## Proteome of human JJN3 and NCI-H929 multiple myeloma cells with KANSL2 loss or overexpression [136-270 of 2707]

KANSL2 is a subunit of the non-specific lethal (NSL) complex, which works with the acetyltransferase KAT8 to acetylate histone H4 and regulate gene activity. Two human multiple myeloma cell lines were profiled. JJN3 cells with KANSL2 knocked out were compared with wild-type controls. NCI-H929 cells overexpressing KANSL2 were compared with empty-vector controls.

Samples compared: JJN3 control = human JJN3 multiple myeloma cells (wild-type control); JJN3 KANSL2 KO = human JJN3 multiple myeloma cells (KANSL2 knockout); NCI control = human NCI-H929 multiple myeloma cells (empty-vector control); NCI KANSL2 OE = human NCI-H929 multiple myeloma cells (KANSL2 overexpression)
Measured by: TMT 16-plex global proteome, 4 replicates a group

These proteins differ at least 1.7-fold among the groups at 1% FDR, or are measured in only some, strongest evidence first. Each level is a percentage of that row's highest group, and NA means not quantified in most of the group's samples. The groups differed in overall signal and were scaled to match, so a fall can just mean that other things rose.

| Gene | Accession | Protein name | JJN3 control | JJN3 KANSL2 KO | NCI control | NCI KANSL2 OE |
| --- | --- | --- | --- | --- | --- | --- |
| IGF2BP1 | Q9NZI8 | Insulin-like growth factor 2 mRNA-binding protein 1 | 17 | 18 | 100 | 97 |
| DBN1 | Q16643 | Drebrin | 97 | 100 | 20 | 18 |
| CD6 | P30203 | T-cell differentiation antigen CD6 | 92 | 100 | 16 | 16 |
| CEND1 | Q8N111 | Cell cycle exit and neuronal differentiation protein 1 | 14 | 15 | 96 | 100 |
| DNAJA4 | Q8WW22 | DnaJ homolog subfamily A member 4 | 100 | 86 | 14 | 14 |
| NPDC1 | Q9NQX5 | Neural proliferation differentiation and control protein 1 | 70 | 100 | 14 | 13 |
| C4B | P0C0L5 | Complement C4-B | 16 | 17 | 90 | 100 |
| CBS | P35520 | Cystathionine beta-synthase | 100 | 95 | 19 | 17 |
| SLIT1 | O75093 | Slit homolog 1 protein | 100 | 90 | 16 | 15 |
| KIAA1671 | Q9BY89 | Uncharacterized protein KIAA1671 | 16 | 16 | 81 | 100 |
| CDKN1C | P49918 | Cyclin-dependent kinase inhibitor 1C | 97 | 100 | 15 | 14 |
| IL16 | Q14005 | Pro-interleukin-16 | 77 | 100 | 21 | 18 |
| CDK14 | O94921 | Cyclin-dependent kinase 14 | 100 | 99 | 16 | 16 |
| APOL1 | O14791 | Apolipoprotein L1 | 86 | 100 | 11 | 12 |
| IRAG2 | Q12912 | Inositol 1,4,5-triphosphate receptor associated 2 | 66 | 100 | 17 | 17 |
| CHODL | Q9H9P2 | Chondrolectin | 71 | 100 | 17 | 16 |
| CNTNAP1 | P78357 | Contactin-associated protein 1 | 98 | 100 | 18 | 14 |
| CD247 | P20963 | T-cell surface glycoprotein CD3 zeta chain | 86 | 100 | 17 | 17 |
| TSPAN7 | P41732 | Tetraspanin-7 | 14 | 14 | 100 | 93 |
| CARMIL2 | Q6F5E8 | Capping protein, Arp2/3 and myosin-I linker protein 2 | 100 | 95 | 17 | 16 |
| PRXL2A | Q9BRX8 | Peroxiredoxin-like 2A | 17 | 15 | 100 | 94 |
| MAPK13 | O15264 | Mitogen-activated protein kinase 13 | 19 | 19 | 100 | 94 |
| TLCD3A | Q8TBR7 | TLC domain-containing protein 3A | 100 | 100 | 19 | 17 |
| PAG1 | Q9NWQ8 | Phosphoprotein associated with glycosphingolipid-enriched microdomains 1 | 100 | 81 | 17 | 17 |
| ALDH5A1 | P51649 | Succinate-semialdehyde dehydrogenase, mitochondrial | 16 | 15 | 100 | 87 |
| PRMT6 | Q96LA8 | Protein arginine N-methyltransferase 6 | 100 | 84 | 18 | 19 |
| FERMT3 | Q86UX7 | Fermitin family homolog 3 | 27 | 20 | 100 | 98 |
| NOTCH2 | Q04721 | Neurogenic locus notch homolog protein 2 | 100 | 99 | 22 | 21 |
| NUAK1 | O60285 | NUAK family SNF1-like kinase 1 | 96 | 100 | 16 | 15 |
| ITM2A | O43736 | Integral membrane protein 2A | 84 | 100 | 12 | 13 |
| SLC45A4 | Q5BKX6 | Solute carrier family 45 member 4 | 60 | 100 | 17 | 17 |
| MAGEB2 | O15479 | Melanoma-associated antigen B2 | 18 | 19 | 100 | 95 |
| CNN3 | Q15417 | Calponin-3 | 66 | 100 | 17 | 16 |
| LYRM9 | A8MSI8 | LYR motif-containing protein 9 | 16 | 13 | 100 | 86 |
| EFNB2 | P52799 | Ephrin-B2 | 86 | 100 | 19 | 20 |
| PIK3CD | O00329 | Phosphatidylinositol 4,5-bisphosphate 3-kinase catalytic subunit delta isoform | 90 | 100 | 22 | 21 |
| SORBS3 | O60504 | Vinexin | 100 | 61 | 16 | 16 |
| P2RY6 | Q15077 | P2Y purinoceptor 6 | 14 | 15 | 75 | 100 |
| SOX2 | P48431 | Transcription factor SOX-2 | 66 | 100 | 18 | 19 |
| FGFR3 | P22607 | Fibroblast growth factor receptor 3 | 19 | 19 | 100 | 78 |
| PSEN2 | P49810 | Presenilin-2 | 16 | 15 | 89 | 100 |
| SLCO3A1 | Q9UIG8 | Solute carrier organic anion transporter family member 3A1 | 14 | 16 | 93 | 100 |
| ANKRD30A | Q9BXX3 | Ankyrin repeat domain-containing protein 30A | 74 | 100 | 19 | 19 |
| CPSF7 | Q8N684 | Cleavage and polyadenylation specificity factor subunit 7 | 93 | 100 | 22 | 21 |
| TNIK | Q9UKE5 | TRAF2 and NCK-interacting protein kinase | 88 | 100 | 17 | 16 |
| IL2RG | P31785 | Cytokine receptor common subunit gamma | 60 | 100 | 18 | 17 |
| FABP6 | P51161 | Gastrotropin | 15 | 16 | 100 | 79 |
| MNX1 | P50219 | Motor neuron and pancreas homeobox protein 1 | 100 | 98 | 20 | 20 |
| LRRC58 | Q96CX6 | Leucine-rich repeat-containing protein 58 | 100 | 89 | 20 | 17 |
| QPRT | Q15274 | Nicotinate-nucleotide pyrophosphorylase [carboxylating] | 19 | 19 | 100 | 84 |
| MX1 | P20591 | Interferon-induced GTP-binding protein Mx1 | 19 | 20 | 96 | 100 |
| UCHL1 | P09936 | Ubiquitin carboxyl-terminal hydrolase isozyme L1 | 20 | 21 | 94 | 100 |
| MAGEA1 | P43355 | Melanoma-associated antigen 1 | 20 | 20 | 98 | 100 |
| SLC43A3 | Q8NBI5 | Equilibrative nucleobase transporter 1 | 15 | 16 | 100 | 88 |
| ME1 | P48163 | NADP-dependent malic enzyme | 84 | 100 | 19 | 19 |
| LIMA1 | Q9UHB6 | LIM domain and actin-binding protein 1 | 83 | 100 | 21 | 21 |
| NOS1AP | O75052 | Carboxyl-terminal PDZ ligand of neuronal nitric oxide synthase protein | 12 | 11 | 100 | 61 |
| MAGEB1 | P43366 | Melanoma-associated antigen B1 | 21 | 20 | 100 | 94 |
| GPRC5D | Q9NZD1 | G-protein coupled receptor family C group 5 member D | 8 | 21 | 54 | 100 |
| EPS8L2 | Q9H6S3 | Epidermal growth factor receptor kinase substrate 8-like protein 2 | 18 | 16 | 100 | 81 |
| TENT5C | Q5VWP2 | Terminal nucleotidyltransferase 5C | 64 | 100 | 18 | 18 |
| MAP1B | P46821 | Microtubule-associated protein 1B | 20 | 22 | 100 | 93 |
| ELAVL2/ELAVL4 | Q12926 | ELAV-like protein 2 | 100 | 99 | 23 | 21 |
| NFE2L3/NFE2/NFE2L2 | Q9Y4A8 | Nuclear factor erythroid 2-related factor 3 | 71 | 100 | 18 | 18 |
| PACSIN1 | Q9BY11 | Protein kinase C and casein kinase substrate in neurons protein 1 | 21 | 22 | 100 | 87 |
| IL4I1 | Q96RQ9 | L-amino-acid oxidase | 81 | 100 | 16 | 15 |
| CHRNA5 | P30532 | Neuronal acetylcholine receptor subunit alpha-5 | 53 | 100 | 18 | 21 |
| CCDC88B | A6NC98 | Coiled-coil domain-containing protein 88B | 100 | 82 | 22 | 20 |
| SLC7A2 | P52569 | Cationic amino acid transporter 2 | 75 | 100 | 17 | 17 |
| FDFT1 | P37268 | Squalene synthase | 100 | 98 | 22 | 22 |
| TMEM184B | Q9Y519 | Transmembrane protein 184B | 17 | 19 | 100 | 86 |
| TNFRSF10D | Q9UBN6 | Tumor necrosis factor receptor superfamily member 10D | 70 | 100 | 21 | 15 |
| ARHGEF26 | Q96DR7 | Rho guanine nucleotide exchange factor 26 | 90 | 100 | 22 | 23 |
| JSRP1 | Q96MG2 | Junctional sarcoplasmic reticulum protein 1 | 66 | 100 | 20 | 18 |
| FKBP7 | Q9Y680 | Peptidyl-prolyl cis-trans isomerase FKBP7 | 100 | 89 | 20 | 18 |
| SH3BGRL2 | Q9UJC5 | SH3 domain-binding glutamic acid-rich-like protein 2 | 68 | 100 | 24 | 17 |
| MAN1C1 | Q9NR34 | Mannosyl-oligosaccharide 1,2-alpha-mannosidase IC | 19 | 20 | 72 | 100 |
| DOCK8 | Q8NF50 | Dedicator of cytokinesis protein 8 | 16 | 18 | 100 | 95 |
| CD48 | P09326 | CD48 antigen | 20 | 20 | 100 | 85 |
| RAB33A | Q14088 | Ras-related protein Rab-33A | 82 | 100 | 22 | 23 |
| ASAP2 | O43150 | Arf-GAP with SH3 domain, ANK repeat and PH domain-containing protein 2 | 87 | 100 | 21 | 18 |
| TNFSF9 | P41273 | Tumor necrosis factor ligand superfamily member 9 | 43 | 100 | 17 | 17 |
| LRATD2 | Q96KN1 | Protein LRATD2 | 97 | 100 | 21 | 21 |
| TMA16 | Q96EY4 | Translation machinery-associated protein 16 | 99 | 100 | 22 | 22 |
| ASAP1 | Q9ULH1 | Arf-GAP with SH3 domain, ANK repeat and PH domain-containing protein 1 | 92 | 100 | 23 | 22 |
| CACNA2D1 | P54289 | Voltage-dependent calcium channel subunit alpha-2/delta-1 | 13 | 13 | 100 | 82 |
| ZNF703 | Q9H7S9 | Zinc finger protein 703 | 72 | 100 | 20 | 18 |
| POGLUT2 | Q6UW63 | Protein O-glucosyltransferase 2 | 100 | 89 | 22 | 22 |
| SLC47A1 | Q96FL8 | Multidrug and toxin extrusion protein 1 | 20 | 19 | 100 | 86 |
| MPP1 | Q00013 | 55 kDa erythrocyte membrane protein | 26 | 23 | 100 | 100 |
| CDH15 | P55291 | Cadherin-15 | 17 | 21 | 97 | 100 |
| BNIP3 | Q12983 | BCL2/adenovirus E1B 19 kDa protein-interacting protein 3 | 13 | 14 | 100 | 78 |
| PDGFB | P01127 | Platelet-derived growth factor subunit B | 16 | 15 | 100 | 67 |
| S100A6 | P06703 | Protein S100-A6 | 16 | 17 | 100 | 76 |
| NDRG1 | Q92597 | Protein NDRG1 | 100 | 91 | 22 | 19 |
| ISG15 | P05161 | Ubiquitin-like protein ISG15 | 20 | 19 | 100 | 94 |
| NIBAN1 | Q9BZQ8 | Protein Niban 1 | 21 | 22 | 100 | 97 |
| LYSMD2 | Q8IV50 | LysM and putative peptidoglycan-binding domain-containing protein 2 | 80 | 100 | 19 | 20 |
| GGT1/GGT3P/GGT2P | P19440 | Glutathione hydrolase 1 proenzyme | 76 | 100 | 24 | 23 |
| ICAM3 | P32942 | Intercellular adhesion molecule 3 | 100 | 67 | 24 | 20 |
| FAM107B | Q9H098 | Protein FAM107B | 67 | 100 | 20 | 21 |
| GJA1 | P17302 | Gap junction alpha-1 protein | 55 | 100 | 20 | 18 |
| MTSS1 | O43312 | Protein MTSS 1 | 19 | 20 | 100 | 76 |
| MYLK | Q15746 | Myosin light chain kinase, smooth muscle | 24 | 24 | 100 | 97 |
| HEATR3 | Q7Z4Q2 | HEAT repeat-containing protein 3 | 89 | 100 | 24 | 25 |
| CHD3 | Q12873 | Chromodomain-helicase-DNA-binding protein 3 | 100 | 86 | 25 | 24 |
| RBKS | Q9H477 | Ribokinase | 22 | 20 | 95 | 100 |
| JPH1 | Q9HDC5 | Junctophilin-1 | 21 | 22 | 91 | 100 |
| CAP2 | P40123 | Adenylyl cyclase-associated protein 2 | 18 | 19 | 100 | 79 |
| ZNF467 | Q7Z7K2 | Zinc finger protein 467 | 20 | 18 | 100 | 85 |
| UAP1 | Q16222 | UDP-N-acetylhexosamine pyrophosphorylase | 18 | 19 | 100 | 94 |
| CTSS | P25774 | Cathepsin S | 100 | 96 | 20 | 16 |
| CTHRC1 | Q96CG8 | Collagen triple helix repeat-containing protein 1 | 99 | 100 | 25 | 24 |
| CDYL2 | Q8N8U2 | Chromodomain Y-like protein 2 | 90 | 100 | 21 | 21 |
| MAPRE3 | Q9UPY8 | Microtubule-associated protein RP/EB family member 3 | 24 | 19 | 100 | 85 |
| GTSF1 | Q8WW33 | Gametocyte-specific factor 1 | 19 | 21 | 98 | 100 |
| GATM | P50440 | Glycine amidinotransferase, mitochondrial | 18 | 20 | 100 | 88 |
| FAM83B | Q5T0W9 | Protein FAM83B | 100 | 98 | 22 | 22 |
| IPPK | Q9H8X2 | Inositol-pentakisphosphate 2-kinase | 13 | 15 | 100 | 77 |
| DNAJC1 | Q96KC8 | DnaJ homolog subfamily C member 1 | 22 | 28 | 100 | 98 |
| PEG3 | Q9GZU2 | Paternally-expressed gene 3 protein | 16 | 18 | 100 | 97 |
| BAIAP2L1 | Q9UHR4 | BAR/IMD domain-containing adapter protein 2-like 1 | 19 | 19 | 87 | 100 |
| RIPOR1 | Q6ZS17 | Rho family-interacting cell polarization regulator 1 | 100 | 73 | 21 | 24 |
| MEF2D | Q14814 | Myocyte-specific enhancer factor 2D | 22 | 24 | 100 | 93 |
| FTL | P02792 | Ferritin light chain | 15 | 17 | 100 | 91 |
| LRRC8C | Q8TDW0 | Volume-regulated anion channel subunit LRRC8C | 89 | 100 | 24 | 23 |
| ZBP1 | Q9H171 | Z-DNA-binding protein 1 | 22 | 22 | 100 | 85 |
| NUGGC | Q68CJ6 | Nuclear GTPase SLIP-GC | 90 | 100 | 27 | 24 |
| TANC2 | Q9HCD6 | Protein TANC2 | 22 | 23 | 100 | 90 |
| FHL1 | Q13642 | Four and a half LIM domains protein 1 | 25 | 20 | 100 | 85 |
| VANGL1 | Q8TAA9 | Vang-like protein 1 | 93 | 100 | 22 | 22 |
| VAMP5 | O95183 | Vesicle-associated membrane protein 5 | 100 | 78 | 22 | 20 |
| OAS1 | P00973 | 2'-5'-oligoadenylate synthase 1 | 22 | 24 | 100 | 92 |
| ST3GAL1 | Q11201 | CMP-N-acetylneuraminate-beta-galactosamide-alpha-2,3-sialyltransferase 1 | 100 | 100 | 26 | 25 |
| SCRN1 | Q12765 | Secernin-1 | 22 | 21 | 100 | 66 |